Chromatin-bound proteins on UV-damaged Xenopus sperm chromatin in egg extract depleted of Polk or Rev1 (rows 1–164 of 328)

Xenopus sperm chromatin, either untreated or irradiated with UV-C (2000 J/m2), was incubated for 45 minutes in non-licensing Xenopus egg extract. Origin licensing is blocked in this extract, so chromatin is not replicated and the damage is handled outside replication. The extract was mock-depleted or immunodepleted of DNA polymerase kappa (Polk) or of Rev1, two Y-family translesion synthesis polymerases, and chromatin was then pelleted to identify the proteins bound to it. UV-C mainly produces pyrimidine dimers and 6-4 photoproducts, which distort the DNA helix.

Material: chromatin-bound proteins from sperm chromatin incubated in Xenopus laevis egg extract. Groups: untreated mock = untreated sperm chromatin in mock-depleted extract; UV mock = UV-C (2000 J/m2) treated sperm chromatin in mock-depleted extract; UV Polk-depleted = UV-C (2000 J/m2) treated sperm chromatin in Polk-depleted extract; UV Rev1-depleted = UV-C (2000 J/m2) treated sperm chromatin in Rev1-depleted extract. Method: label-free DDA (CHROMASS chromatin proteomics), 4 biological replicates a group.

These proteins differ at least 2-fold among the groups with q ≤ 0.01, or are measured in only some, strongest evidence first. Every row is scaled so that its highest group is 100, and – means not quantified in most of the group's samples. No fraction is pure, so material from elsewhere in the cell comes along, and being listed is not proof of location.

pms2.L (mismatch repair endonuclease PMS2): untreated mock = <1, UV mock = 91, UV Polk-depleted = 100, UV Rev1-depleted = 99; msh2.L (DNA mismatch repair protein): untreated mock = <1, UV mock = 84, UV Polk-depleted = 96, UV Rev1-depleted = 100; mlh1 (DNA mismatch repair protein MutL-homolog 1): untreated mock = <1, UV mock = 85, UV Polk-depleted = 90, UV Rev1-depleted = 100; msh6 (DNA mismatch repair protein): untreated mock = <1, UV mock = 78, UV Polk-depleted = 97, UV Rev1-depleted = 100; pola2.L (DNA polymerase alpha subunit B): untreated mock = 2, UV mock = 51, UV Polk-depleted = 100, UV Rev1-depleted = 77; rfwd3.L (E3 ubiquitin-protein ligase rfwd3.L): untreated mock = <1, UV mock = 56, UV Polk-depleted = 100, UV Rev1-depleted = 56; prim1 (DNA primase): untreated mock = <1, UV mock = 57, UV Polk-depleted = 100, UV Rev1-depleted = 88; etaa1 (ETAA1, ATR kinase activator L homeolog): untreated mock = <1, UV mock = 72, UV Polk-depleted = 93, UV Rev1-depleted = 100; BRCA2 (Breast cancer type 2 susceptibility protein): untreated mock = 3, UV mock = 100, UV Polk-depleted = 59, UV Rev1-depleted = 68; prim2.S (DNA primase large subunit): untreated mock = <1, UV mock = 52, UV Polk-depleted = 100, UV Rev1-depleted = 84.
tp53bp1.L (TP53-binding protein 1 isoform X2): untreated mock = 2, UV mock = 11, UV Polk-depleted = 100, UV Rev1-depleted = 41; slf2.L (SMC5-SMC6 complex localization factor protein 2-like): untreated mock = 2, UV mock = 63, UV Polk-depleted = 100, UV Rev1-depleted = 35; rpa1.S (Replication protein A subunit): untreated mock = 4, UV mock = 86, UV Polk-depleted = 100, UV Rev1-depleted = 100; LOC108710927 (SWI/SNF-related matrix-associated actin-dependent regulator of chromatin subfamily A containing DEAD/H box 1 isoform X2): untreated mock = <1, UV mock = 66, UV Polk-depleted = 75, UV Rev1-depleted = 100; npat.S (protein NPAT isoform X1): untreated mock = 65, UV mock = 43, UV Polk-depleted = 2, UV Rev1-depleted = 100; rpa1 (Replication protein A 70 kDa DNA-binding subunit): untreated mock = 6, UV mock = 88, UV Polk-depleted = 100, UV Rev1-depleted = 99; rpa3 (LOC495401 protein): untreated mock = 5, UV mock = 88, UV Polk-depleted = 100, UV Rev1-depleted = 95; rad23b (UV excision repair protein RAD23): untreated mock = 4, UV mock = 65, UV Polk-depleted = 100, UV Rev1-depleted = 93; exo1 (Exonuclease 1): untreated mock = 3, UV mock = 100, UV Polk-depleted = 95, UV Rev1-depleted = 91; Hus1 (Checkpoint protein): untreated mock = 6, UV mock = 82, UV Polk-depleted = 91, UV Rev1-depleted = 100.
rpa2-b (Replication protein A 32 kDa subunit-B): untreated mock = 7, UV mock = 89, UV Polk-depleted = 100, UV Rev1-depleted = 99; fancg (FA complementation group G S homeolog): untreated mock = 50, UV mock = 92, UV Polk-depleted = 8, UV Rev1-depleted = 100; LOC108707919 (Fanconi anemia group B protein): untreated mock = 48, UV mock = 99, UV Polk-depleted = 7, UV Rev1-depleted = 100; rpa2-a (Replication protein A 32 kDa subunit-A): untreated mock = 6, UV mock = 84, UV Polk-depleted = 100, UV Rev1-depleted = 96; slf1.L (SMC5-SMC6 complex localization factor protein 1 isoform X1): untreated mock = 5, UV mock = 51, UV Polk-depleted = 100, UV Rev1-depleted = 33; fanca (FA complementation group A L homeolog): untreated mock = 48, UV mock = 100, UV Polk-depleted = 9, UV Rev1-depleted = 99; wrn (Bifunctional 3'-5' exonuclease/ATP-dependent helicase WRN): untreated mock = 7, UV mock = 99, UV Polk-depleted = 100, UV Rev1-depleted = 82; brip1.L (Fanconi anemia group J protein homolog): untreated mock = 3, UV mock = 73, UV Polk-depleted = 54, UV Rev1-depleted = 100; smarcal1 (SWI/SNF-related matrix-associated actin-dependent regulator of chromatin subfamily A-like protein 1): untreated mock = 6, UV mock = 100, UV Polk-depleted = 26, UV Rev1-depleted = 82; fancl (FA complementation group L L homeolog): untreated mock = 58, UV mock = 96, UV Polk-depleted = 9, UV Rev1-depleted = 100.
rad18.L (RING-type E3 ubiquitin transferase): untreated mock = 4, UV mock = 43, UV Polk-depleted = 100, UV Rev1-depleted = 32; ell2.L (RNA polymerase II elongation factor ELL2): untreated mock = 100, UV mock = 52, UV Polk-depleted = 4, UV Rev1-depleted = 43; rad1 (Checkpoint protein): untreated mock = 4, UV mock = 86, UV Polk-depleted = 99, UV Rev1-depleted = 100; MGC83104 (Uncharacterized protein LOC414454 isoform X3): untreated mock = 33, UV mock = 100, UV Polk-depleted = 5, UV Rev1-depleted = 88; rad9a (Cell cycle checkpoint control protein): untreated mock = 3, UV mock = 78, UV Polk-depleted = 80, UV Rev1-depleted = 100; hdgfl2 (Hepatoma-derived growth factor-related protein 2): untreated mock = 9, UV mock = 83, UV Polk-depleted = 98, UV Rev1-depleted = 100; LOC108708145 (Fanconi anemia group E protein isoform X2): untreated mock = 51, UV mock = 100, UV Polk-depleted = 7, UV Rev1-depleted = 98; pola1 (DNA polymerase alpha catalytic subunit): untreated mock = 1, UV mock = 55, UV Polk-depleted = 100, UV Rev1-depleted = 74; LOC108697634 (Uncharacterized protein LOC108697634 isoform X4): untreated mock = 54, UV mock = 90, UV Polk-depleted = 5, UV Rev1-depleted = 100; fancg.S (FA complementation group G S homeolog isoform X1): untreated mock = 49, UV mock = 92, UV Polk-depleted = 7, UV Rev1-depleted = 100.
wdhd1 (WD repeat and HMG-box DNA-binding protein 1): untreated mock = 8, UV mock = 34, UV Polk-depleted = 100, UV Rev1-depleted = 70; tp53bp1 (p53-binding protein 1): untreated mock = 10, UV mock = 23, UV Polk-depleted = 100, UV Rev1-depleted = 58; pms1 (Pms1 protein): untreated mock = 5, UV mock = 100, UV Polk-depleted = 73, UV Rev1-depleted = 76; pcna (Proliferating cell nuclear antigen): untreated mock = 12, UV mock = 78, UV Polk-depleted = 100, UV Rev1-depleted = 82; rnf168.S (E3 ubiquitin-protein ligase RNF168): untreated mock = –, UV mock = 7, UV Polk-depleted = 100, UV Rev1-depleted = 27; 53BP1 (53BP1 protein): untreated mock = 11, UV mock = 28, UV Polk-depleted = 100, UV Rev1-depleted = 54; Xl64phr (6-4 photolyase): untreated mock = 4, UV mock = 57, UV Polk-depleted = 81, UV Rev1-depleted = 100; lig1.L (DNA ligase): untreated mock = 10, UV mock = 69, UV Polk-depleted = 100, UV Rev1-depleted = 92; rnf168 (E3 ubiquitin-protein ligase rnf168): untreated mock = –, UV mock = 7, UV Polk-depleted = 100, UV Rev1-depleted = 33; polk (DNA polymerase kappa): untreated mock = 3, UV mock = 100, UV Polk-depleted = 7, UV Rev1-depleted = 4.
paxip1 (PAX-interacting protein 1): untreated mock = 6, UV mock = 23, UV Polk-depleted = 100, UV Rev1-depleted = 52; eaf2 (ELL associated factor 2 L homeolog): untreated mock = 100, UV mock = 71, UV Polk-depleted = 14, UV Rev1-depleted = 85; wrnip1 (Werner helicase interacting protein 1): untreated mock = –, UV mock = 10, UV Polk-depleted = 100, UV Rev1-depleted = 33; usp1.L (Ubiquitin carboxyl-terminal hydrolase): untreated mock = 57, UV mock = 75, UV Polk-depleted = 10, UV Rev1-depleted = 100; flnb.L (filamin-B isoform X4): untreated mock = 98, UV mock = 64, UV Polk-depleted = 100, UV Rev1-depleted = 4; mideas.L (mitotic deacetylase-associated SANT domain protein isoform X2): untreated mock = 100, UV mock = 96, UV Polk-depleted = 14, UV Rev1-depleted = 93; cetn1 (Cetn2-prov protein): untreated mock = 15, UV mock = 67, UV Polk-depleted = 90, UV Rev1-depleted = 100; phf21a.S (PHD finger protein 21A isoform X5): untreated mock = 16, UV mock = 86, UV Polk-depleted = 100, UV Rev1-depleted = 98; fancc (FA complementation group C L homeolog isoform X1): untreated mock = 44, UV mock = 93, UV Polk-depleted = 15, UV Rev1-depleted = 100; fancf (FA complementation group F L homeolog isoform X1): untreated mock = 50, UV mock = 100, UV Polk-depleted = 19, UV Rev1-depleted = 99.
fanci.L (FA complementation group I L homeolog isoform X1): untreated mock = 36, UV mock = 78, UV Polk-depleted = 20, UV Rev1-depleted = 100; fbxo11 (F-box only protein 11 isoform X1): untreated mock = 18, UV mock = 92, UV Polk-depleted = 100, UV Rev1-depleted = 72; pagr1 (Uncharacterized protein LOC779241 isoform X1): untreated mock = 12, UV mock = 33, UV Polk-depleted = 100, UV Rev1-depleted = 51; fancl.L (FA complementation group L L homeolog isoform X1): untreated mock = 47, UV mock = 100, UV Polk-depleted = 13, UV Rev1-depleted = 100; polq.L (DNA-directed DNA polymerase): untreated mock = 7, UV mock = 58, UV Polk-depleted = 100, UV Rev1-depleted = 53; tlk1.L (serine/threonine-protein kinase tousled-like 1): untreated mock = 100, UV mock = 25, UV Polk-depleted = 21, UV Rev1-depleted = 13; dclre1a (LOC733261 protein): untreated mock = 8, UV mock = 78, UV Polk-depleted = 100, UV Rev1-depleted = 90; rev3l (DNA polymerase zeta catalytic subunit): untreated mock = 14, UV mock = 100, UV Polk-depleted = 65, UV Rev1-depleted = –; atrip (Atrip protein): untreated mock = 22, UV mock = 100, UV Polk-depleted = 86, UV Rev1-depleted = 84; smarcad1.S (SWI/SNF-related matrix-associated actin-dependent regulator of chromatin subfamily A containing DEAD/H box 1 isoform X1): untreated mock = 12, UV mock = 66, UV Polk-depleted = 100, UV Rev1-depleted = 98.
smc6 (Structural maintenance of chromosomes protein 6): untreated mock = 25, UV mock = 62, UV Polk-depleted = 100, UV Rev1-depleted = 38; hdgfl2.S (hepatoma-derived growth factor-related protein 2-like): untreated mock = 17, UV mock = 74, UV Polk-depleted = 100, UV Rev1-depleted = 89; fancd2.L (FA complementation group D2 L homeolog isoform X1): untreated mock = 40, UV mock = 77, UV Polk-depleted = 21, UV Rev1-depleted = 100; polh (DNA-directed DNA polymerase eta): untreated mock = –, UV mock = 16, UV Polk-depleted = 100, UV Rev1-depleted = 42; ctbp2 (C-terminal-binding protein 2): untreated mock = 100, UV mock = 74, UV Polk-depleted = 97, UV Rev1-depleted = 22; c1orf112.L (Uncharacterized protein C1orf112 isoform X1): untreated mock = 5, UV mock = 18, UV Polk-depleted = 100, UV Rev1-depleted = 29; med14.L (Mediator of RNA polymerase II transcription subunit 14): untreated mock = 100, UV mock = 75, UV Polk-depleted = 17, UV Rev1-depleted = 59; hmgb3.L (Hmgb3-prov protein): untreated mock = 10, UV mock = 50, UV Polk-depleted = 100, UV Rev1-depleted = 94; RAD26 (ATR interacting protein L homeolog isoform X2): untreated mock = 20, UV mock = 100, UV Polk-depleted = 88, UV Rev1-depleted = 92; LOC108710980 (BRCA1-A complex subunit RAP80): untreated mock = –, UV mock = 13, UV Polk-depleted = 100, UV Rev1-depleted = 24.
blm.L (DNA helicase): untreated mock = 63, UV mock = 100, UV Polk-depleted = 28, UV Rev1-depleted = 78; fancm (FA complementation group M L homeolog): untreated mock = 48, UV mock = 94, UV Polk-depleted = 18, UV Rev1-depleted = 100; pold2 (DNA polymerase delta subunit 2): untreated mock = 18, UV mock = 100, UV Polk-depleted = 97, UV Rev1-depleted = 50; LOC108707583 (remodeling and spacing factor 1-like): untreated mock = 18, UV mock = 67, UV Polk-depleted = 98, UV Rev1-depleted = 100; hirip3.S (HIRA-interacting protein 3): untreated mock = 25, UV mock = 85, UV Polk-depleted = 95, UV Rev1-depleted = 100; supt16h (FACT complex subunit SPT16): untreated mock = 27, UV mock = 82, UV Polk-depleted = 94, UV Rev1-depleted = 100; med24 (Mediator of RNA polymerase II transcription subunit 24): untreated mock = 100, UV mock = 88, UV Polk-depleted = 24, UV Rev1-depleted = 64; wdr48.S (WD repeat-containing protein 48): untreated mock = 58, UV mock = 83, UV Polk-depleted = 23, UV Rev1-depleted = 100; wdr76 (WD repeat-containing protein 76): untreated mock = 23, UV mock = 96, UV Polk-depleted = 100, UV Rev1-depleted = 93; fancm.L (FA complementation group M L homeolog isoform X1): untreated mock = 67, UV mock = 100, UV Polk-depleted = 21, UV Rev1-depleted = 96.
ssrp1 (FACT complex subunit SSRP1): untreated mock = 31, UV mock = 91, UV Polk-depleted = 98, UV Rev1-depleted = 100; med23 (Mediator of RNA polymerase II transcription subunit 23): untreated mock = 100, UV mock = 80, UV Polk-depleted = 26, UV Rev1-depleted = 62; hirip3.L (HIRA-interacting protein 3): untreated mock = 26, UV mock = 91, UV Polk-depleted = 94, UV Rev1-depleted = 100; pold3 (DNA polymerase delta subunit 3): untreated mock = 22, UV mock = 91, UV Polk-depleted = 100, UV Rev1-depleted = 60; rfc2 (MGC81391 protein): untreated mock = 27, UV mock = 88, UV Polk-depleted = 88, UV Rev1-depleted = 100; LOC398566 (Mediator of RNA polymerase II transcription subunit 15): untreated mock = 100, UV mock = 76, UV Polk-depleted = 26, UV Rev1-depleted = 61; LOC108699999 (filamin-A isoform X3): untreated mock = 100, UV mock = 73, UV Polk-depleted = 99, UV Rev1-depleted = 18; faap24.L (Uncharacterized protein LOC496036 isoform X1): untreated mock = 43, UV mock = 88, UV Polk-depleted = 21, UV Rev1-depleted = 100; nsmce2 (E3 SUMO-protein ligase NSE2): untreated mock = 27, UV mock = 56, UV Polk-depleted = 100, UV Rev1-depleted = 37; LOC100158305 (Kinesin-like protein): untreated mock = 100, UV mock = 12, UV Polk-depleted = 9, UV Rev1-depleted = 6.
med29 (Mediator of RNA polymerase II transcription subunit 29): untreated mock = 100, UV mock = 68, UV Polk-depleted = 19, UV Rev1-depleted = 55; fancd2 (FA complementation group D2 L homeolog): untreated mock = 52, UV mock = 79, UV Polk-depleted = 24, UV Rev1-depleted = 100; LOC443618 (Mediator of RNA polymerase II transcription subunit 1): untreated mock = 100, UV mock = 80, UV Polk-depleted = 21, UV Rev1-depleted = 62; smarcal1.L (SWI/SNF-related matrix-associated actin-dependent regulator of chromatin subfamily A-like protein 1): untreated mock = –, UV mock = 98, UV Polk-depleted = 10, UV Rev1-depleted = 100; ddb1 (DNA damage-binding protein 1): untreated mock = 33, UV mock = 99, UV Polk-depleted = 100, UV Rev1-depleted = 96; supt16h.L (FACT complex subunit): untreated mock = 31, UV mock = 87, UV Polk-depleted = 90, UV Rev1-depleted = 100; FAN1 (Fanconi-associated nuclease): untreated mock = 22, UV mock = 83, UV Polk-depleted = 58, UV Rev1-depleted = 100; med10 (Mediator of RNA polymerase II transcription subunit 10): untreated mock = 100, UV mock = 73, UV Polk-depleted = 28, UV Rev1-depleted = 62; cenps (Centromere protein S): untreated mock = 57, UV mock = 100, UV Polk-depleted = 30, UV Rev1-depleted = 95; med17 (Mediator of RNA polymerase II transcription subunit 17): untreated mock = 100, UV mock = 68, UV Polk-depleted = 27, UV Rev1-depleted = 58.
pnkp (LOC100137702 protein): untreated mock = 30, UV mock = 94, UV Polk-depleted = 97, UV Rev1-depleted = 100; brcc3 (Lys-63-specific deubiquitinase BRCC36): untreated mock = –, UV mock = 23, UV Polk-depleted = 100, UV Rev1-depleted = 42; cul4b (MGC115611 protein): untreated mock = 29, UV mock = 98, UV Polk-depleted = 96, UV Rev1-depleted = 100; cstf-64-prov (Cstf-64-prov protein): untreated mock = 94, UV mock = 79, UV Polk-depleted = 29, UV Rev1-depleted = 100; MGC52578 (MGC52578 protein): untreated mock = 18, UV mock = 47, UV Polk-depleted = 100, UV Rev1-depleted = 87; LOC108704467 (filamin-A isoform X4): untreated mock = 98, UV mock = 73, UV Polk-depleted = 100, UV Rev1-depleted = 19; mad2l2 (Mitotic spindle assembly checkpoint protein MAD2B): untreated mock = 20, UV mock = 100, UV Polk-depleted = 60, UV Rev1-depleted = –; rfc3 (MGC115007 protein): untreated mock = 28, UV mock = 79, UV Polk-depleted = 88, UV Rev1-depleted = 100; BRCA1 (RING-type E3 ubiquitin transferase BRCA1): untreated mock = 28, UV mock = 69, UV Polk-depleted = 35, UV Rev1-depleted = 100; cul4a.L (cullin-4A): untreated mock = 29, UV mock = 82, UV Polk-depleted = 93, UV Rev1-depleted = 100.
topbp1-A/topbp1-B (DNA topoisomerase 2-binding protein 1-A): untreated mock = 32, UV mock = 61, UV Polk-depleted = 100, UV Rev1-depleted = 93; med16 (Mediator of RNA polymerase II transcription subunit 16): untreated mock = 100, UV mock = 77, UV Polk-depleted = 30, UV Rev1-depleted = 58; babam1 (BRISC and BRCA1-A complex member 1): untreated mock = 15, UV mock = 30, UV Polk-depleted = 100, UV Rev1-depleted = 40; atr (Serine/threonine-protein kinase atr): untreated mock = 25, UV mock = 100, UV Polk-depleted = 82, UV Rev1-depleted = 95; top3a.L (DNA topoisomerase): untreated mock = 100, UV mock = 91, UV Polk-depleted = 23, UV Rev1-depleted = 48; phr (Deoxyribodipyrimidine photo-lyase): untreated mock = 13, UV mock = 47, UV Polk-depleted = 77, UV Rev1-depleted = 100; coro1c.S (Coronin): untreated mock = 100, UV mock = 44, UV Polk-depleted = 23, UV Rev1-depleted = 6; rfc5 (Rfc5-prov protein): untreated mock = 29, UV mock = 88, UV Polk-depleted = 83, UV Rev1-depleted = 100; polb (DNA polymerase beta): untreated mock = 32, UV mock = 85, UV Polk-depleted = 100, UV Rev1-depleted = 100; rfc4 (RFC2 protein): untreated mock = 30, UV mock = 94, UV Polk-depleted = 92, UV Rev1-depleted = 100.
snip1 (MGC81042 protein): untreated mock = 25, UV mock = 68, UV Polk-depleted = 80, UV Rev1-depleted = 100; actb (Actin, cytoplasmic 1): untreated mock = 68, UV mock = 78, UV Polk-depleted = 100, UV Rev1-depleted = 19; parp2 (poly(ADP-ribose) polymerase 2 S homeolog isoform X1): untreated mock = 30, UV mock = 75, UV Polk-depleted = 82, UV Rev1-depleted = 100; tdp1 (Tdp1-prov protein): untreated mock = 19, UV mock = 75, UV Polk-depleted = 85, UV Rev1-depleted = 100; med20 (Mediator of RNA polymerase II transcription subunit 20): untreated mock = 100, UV mock = 78, UV Polk-depleted = 27, UV Rev1-depleted = 60; lima1 (LIM domain and actin binding 1 L homeolog): untreated mock = 86, UV mock = 65, UV Polk-depleted = 100, UV Rev1-depleted = 21; LOC108714167 (anillin-like isoform X7): untreated mock = 84, UV mock = 70, UV Polk-depleted = 100, UV Rev1-depleted = 17; med30 (Mediator of RNA polymerase II transcription subunit 30): untreated mock = 100, UV mock = 94, UV Polk-depleted = 28, UV Rev1-depleted = 71; xrcc5.L (X-ray repair cross-complementing protein 5): untreated mock = 26, UV mock = 77, UV Polk-depleted = 100, UV Rev1-depleted = 79; MGC80325 (MGC80325 protein): untreated mock = 31, UV mock = 87, UV Polk-depleted = 90, UV Rev1-depleted = 100.
LOC108698239 (protein SCAI): untreated mock = 30, UV mock = 100, UV Polk-depleted = 68, UV Rev1-depleted = 34; eif6 (Eukaryotic translation initiation factor 6): untreated mock = 100, UV mock = 82, UV Polk-depleted = 26, UV Rev1-depleted = 45; rnaseh2a (Ribonuclease): untreated mock = 26, UV mock = 70, UV Polk-depleted = 100, UV Rev1-depleted = 78; med7-b/med7-a (Mediator of RNA polymerase II transcription subunit 7-B): untreated mock = 100, UV mock = 74, UV Polk-depleted = 28, UV Rev1-depleted = 60; med21 (Mediator of RNA polymerase II transcription subunit 21): untreated mock = 100, UV mock = 83, UV Polk-depleted = 30, UV Rev1-depleted = 59; ercc5 (DNA repair protein complementing XP-G cells homolog isoform X1): untreated mock = –, UV mock = 100, UV Polk-depleted = 29, UV Rev1-depleted = 82; fen1-b (Flap endonuclease 1-B): untreated mock = 13, UV mock = 76, UV Polk-depleted = 100, UV Rev1-depleted = 95; nsmce1 (Non-structural maintenance of chromosomes element 1 homolog): untreated mock = 38, UV mock = 66, UV Polk-depleted = 100, UV Rev1-depleted = 44; ercc1 (excision repair cross-complementing 1 isoform X1): untreated mock = 35, UV mock = 94, UV Polk-depleted = 100, UV Rev1-depleted = 99; aptx.L (Aprataxin): untreated mock = 37, UV mock = 81, UV Polk-depleted = 93, UV Rev1-depleted = 100.
rnaseh1 (Ribonuclease H1): untreated mock = 33, UV mock = 68, UV Polk-depleted = 100, UV Rev1-depleted = 92; gtf2h2 (General transcription factor IIH subunit): untreated mock = 36, UV mock = 100, UV Polk-depleted = 99, UV Rev1-depleted = 96; nelfb (MGC131073 protein): untreated mock = 100, UV mock = 66, UV Polk-depleted = 25, UV Rev1-depleted = 68; med4 (Mediator of RNA polymerase II transcription subunit 4): untreated mock = 100, UV mock = 72, UV Polk-depleted = 32, UV Rev1-depleted = 60; fen1-a (Flap endonuclease 1-A): untreated mock = 21, UV mock = 80, UV Polk-depleted = 100, UV Rev1-depleted = 88; med11 (Mediator of RNA polymerase II transcription subunit 11): untreated mock = 100, UV mock = 78, UV Polk-depleted = 26, UV Rev1-depleted = 43; pnkp.S (polynucleotide kinase 3-phosphatase isoform X1): untreated mock = 37, UV mock = 91, UV Polk-depleted = 100, UV Rev1-depleted = 99; hmgb2 (MGC52825 protein): untreated mock = 26, UV mock = 53, UV Polk-depleted = 100, UV Rev1-depleted = 89; ccnt2 (MGC81210 protein): untreated mock = 100, UV mock = 65, UV Polk-depleted = 35, UV Rev1-depleted = 57; LOC108700977 (Centromere protein X): untreated mock = 53, UV mock = 96, UV Polk-depleted = 31, UV Rev1-depleted = 100.
nsmce4a (Non-structural maintenance of chromosomes element 4): untreated mock = 35, UV mock = 66, UV Polk-depleted = 100, UV Rev1-depleted = 44; cul4b.L (cullin-4B isoform X1): untreated mock = 37, UV mock = 94, UV Polk-depleted = 97, UV Rev1-depleted = 100; rad51-a (DNA repair protein RAD51 homolog A): untreated mock = 37, UV mock = 100, UV Polk-depleted = 86, UV Rev1-depleted = 64; med28.L (Mediator of RNA polymerase II transcription subunit 28): untreated mock = 100, UV mock = 79, UV Polk-depleted = 30, UV Rev1-depleted = 60.

The mismatch repair proteins PMS2, MSH2, MLH1 and MSH6 and the RPA subunits are barely detected on undamaged chromatin but are strongly bound to UV-irradiated chromatin. Fanconi anemia core complex subunits (FANCA, FANCB, FANCG, FANCL) fall to 13% or less of their maximum on UV chromatin in Polk-depleted extract, whereas RAD18, 53BP1 and the SMC5/6 localization factors SLF1 and SLF2 peak there. Antibody depletion can also remove partner proteins, so such shifts may not all follow from the loss of Polk itself.